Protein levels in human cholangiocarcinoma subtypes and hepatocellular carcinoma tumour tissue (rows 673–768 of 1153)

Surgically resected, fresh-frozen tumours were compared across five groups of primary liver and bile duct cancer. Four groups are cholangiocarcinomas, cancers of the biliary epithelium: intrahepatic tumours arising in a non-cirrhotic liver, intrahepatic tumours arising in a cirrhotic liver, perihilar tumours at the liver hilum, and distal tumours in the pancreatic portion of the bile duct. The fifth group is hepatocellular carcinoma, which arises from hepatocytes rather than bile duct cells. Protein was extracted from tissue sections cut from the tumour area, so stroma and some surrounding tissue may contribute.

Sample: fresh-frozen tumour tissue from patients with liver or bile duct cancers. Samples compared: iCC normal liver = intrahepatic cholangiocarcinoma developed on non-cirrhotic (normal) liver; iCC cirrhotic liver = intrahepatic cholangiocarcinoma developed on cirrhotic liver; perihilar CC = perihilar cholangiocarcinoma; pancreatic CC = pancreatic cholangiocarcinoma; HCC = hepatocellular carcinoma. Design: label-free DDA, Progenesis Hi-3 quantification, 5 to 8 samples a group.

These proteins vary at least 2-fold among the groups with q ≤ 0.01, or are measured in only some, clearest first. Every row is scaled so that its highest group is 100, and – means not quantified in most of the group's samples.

gene_name	protein	iCC normal liver	iCC cirrhotic liver	perihilar CC	pancreatic CC	HCC
SLC2A3	Solute carrier family 2, facilitated glucose transporter member 3	100	41	62	34	13
MGST2	Microsomal glutathione S-transferase 2	34	29	39	30	100
ADAM10	Disintegrin and metalloproteinase domain-containing protein 10	92	100	92	76	30
PDIA5	Protein disulfide-isomerase A5	32	25	27	49	100
NAT10	RNA cytidine acetyltransferase	46	100	36	38	26
ETHE1	Persulfide dioxygenase ETHE1, mitochondrial	20	21	100	32	36
GSTK1	Glutathione S-transferase kappa 1	22	20	36	26	100
PTPRE	Receptor-type tyrosine-protein phosphatase epsilon	60	85	75	100	13
TRIP10	Cdc42-interacting protein 4	38	88	100	60	20
DECR1	2,4-dienoyl-CoA reductase [(3E)-enoyl-CoA-producing], mitochondrial	40	42	35	23	100
EFEMP1	EGF-containing fibulin-like extracellular matrix protein 1	60	100	73	89	23
HKDC1	Hexokinase HKDC1	100	74	15	30	66
CACNA2D1	Voltage-dependent calcium channel subunit alpha-2/delta-1	45	100	63	28	18
KIF2A	Kinesin-like protein KIF2A	61	100	89	69	21
METTL9	Protein-L-histidine N-pros-methyltransferase	52	58	62	100	18
CIB1	Calcium and integrin-binding protein 1	72	40	100	78	15
ACTA2	Actin, aortic smooth muscle	85	100	88	85	23
PAWR	PRKC apoptosis WT1 regulator protein	90	100	59	44	21
HABP2	Factor VII-activating protease	100	61	46	12	27
LAMB3	Laminin subunit beta-3	13	13	100	42	14
ITIH5	Inter-alpha-trypsin inhibitor heavy chain H5	100	80	44	30	22
MOB1B	MOB kinase activator 1B	44	58	100	51	12
CD47	Leukocyte surface antigen CD47	87	97	100	59	20
ARPC1B	Actin-related protein 2/3 complex subunit 1B	74	100	84	52	32
TEX10	Testis-expressed protein 10	56	100	29	63	21
PLGRKT	Plasminogen receptor (KT)	32	46	39	29	100
ANO1	Anoctamin-1	47	100	49	26	13
DSG2	Desmoglein-2	74	29	44	100	20
GFM1	Elongation factor G, mitochondrial	34	20	53	100	53
ITPRIP	Inositol 1,4,5-trisphosphate receptor-interacting protein	34	100	88	83	21
RBM22	Pre-mRNA-splicing factor RBM22	53	69	21	100	14
COTL1	Coactosin-like protein	70	90	100	70	19
TRIM28	Transcription intermediary factor 1-beta	65	100	33	51	25
ADD3	Gamma-adducin	71	100	77	89	20
LAMA3	Laminin subunit alpha-3	32	18	100	76	44
CDC42BPB	Serine/threonine-protein kinase MRCK beta	40	30	24	42	100
DSC2	Desmocollin-2	42	13	51	100	16
RTN1	Reticulon-1	41	100	56	28	15
PRSS2	Trypsin-2	41	56	100	38	14
IRF2BP2	Interferon regulatory factor 2-binding protein 2	52	82	100	19	13
IGFBP3	Insulin-like growth factor-binding protein 3	82	100	99	88	19
PRKRA	Interferon-inducible double-stranded RNA-dependent protein kinase activator A	71	75	90	100	24
BLVRB	Flavin reductase (NADPH)	31	33	45	19	100
PEBP1	Phosphatidylethanolamine-binding protein 1	56	32	35	21	100
ANXA2	Annexin A2	54	46	100	57	21
ITPR2	Inositol 1,4,5-trisphosphate-gated calcium channel ITPR2	32	44	18	37	100
GSDMD	Gasdermin-D	29	21	20	28	100
TNXB	Tenascin-X	42	100	18	12	36
TMEM165	Putative divalent cation/proton antiporter TMEM165	53	66	99	100	24
ECPAS	Proteasome adapter and scaffold protein ECM29	35	29	22	21	100
MOB4	MOB-like protein phocein	67	69	100	75	20
XAB2	Pre-mRNA-splicing factor SYF1	85	88	14	100	34
PRKAB2	5'-AMP-activated protein kinase subunit beta-2	28	45	23	24	100
SFXN1	Sideroflexin-1	35	30	57	43	100
SH3KBP1	SH3 domain-containing kinase-binding protein 1	27	30	100	18	16
MAL2	Protein MAL2	69	70	100	77	26
MECP2	Methyl-CpG-binding protein 2	73	100	77	32	28
ILVBL	2-hydroxyacyl-CoA lyase 2	39	38	33	28	100
ITPR3	Inositol 1,4,5-trisphosphate-gated calcium channel ITPR3	43	29	28	100	17
MTCH2	Mitochondrial carrier homolog 2	30	31	36	23	100
SULT1A3	Sulfotransferase 1A3	63	43	29	15	100
RRBP1	Ribosome-binding protein 1	29	44	45	41	100
CIAPIN1	Anamorsin	48	14	18	31	100
NUP35	Nucleoporin NUP35	63	78	52	100	19
MVB12A	Multivesicular body subunit 12A	35	69	100	55	14
TMPPE	Transmembrane protein with metallophosphoesterase domain	48	62	100	56	19
AGPAT5	1-acyl-sn-glycerol-3-phosphate acyltransferase epsilon	21	22	22	28	100
ANK3	Ankyrin-3	100	69	19	49	16
RHBDD2	Rhomboid domain-containing protein 2	57	53	100	59	14
FAP	Prolyl endopeptidase FAP	84	100	70	71	20
COMMD7	COMM domain-containing protein 7	68	60	100	65	13
APCS	Serum amyloid P-component	32	100	42	14	26
STAG1	Cohesin subunit SA-1	89	100	42	85	21
AKAP1	A-kinase anchor protein 1, mitochondrial	30	26	20	62	100
ACO1	Cytoplasmic aconitate hydratase	32	26	30	27	100
PACSIN2	Protein kinase C and casein kinase substrate in neurons protein 2	79	64	100	46	25
GALNT4	Polypeptide N-acetylgalactosaminyltransferase 4	30	27	54	100	22
NOMO1	BOS complex subunit NOMO1	61	23	48	56	100
OSBPL8	Oxysterol-binding protein-related protein 8	69	100	39	87	27
BANF1	Barrier-to-autointegration factor	83	100	100	69	27
HSD17B8	(3R)-3-hydroxyacyl-CoA dehydrogenase	28	16	39	30	100
CANX	Calnexin	59	30	35	42	100
ABCB4	Phosphatidylcholine translocator ABCB4	16	47	21	17	100
ITGA3	Integrin alpha-3	60	35	100	63	19
LPP	Lipoma-preferred partner	79	100	75	53	22
MOGS	Mannosyl-oligosaccharide glucosidase	37	37	31	51	100
HOOK1	Protein Hook homolog 1	100	21	15	39	81
SDHB	Succinate dehydrogenase [ubiquinone] iron-sulfur subunit, mitochondrial	33	34	49	34	100
COPG1	Coatomer subunit gamma-1	35	28	31	25	100
PEX16	Peroxisomal membrane protein PEX16	29	28	25	20	100
NIPBL	Nipped-B-like protein	95	90	16	100	32
TIMM8A	Mitochondrial import inner membrane translocase subunit Tim8 A	36	31	40	36	100
RANBP2	E3 SUMO-protein ligase RanBP2	100	83	41	79	28
FAM177A1	Protein FAM177A1	22	18	50	100	23
HLA-DRB1	HLA class II histocompatibility antigen, DRB1 beta chain	52	62	100	22	20
TNS1	Tensin-1	58	100	74	33	22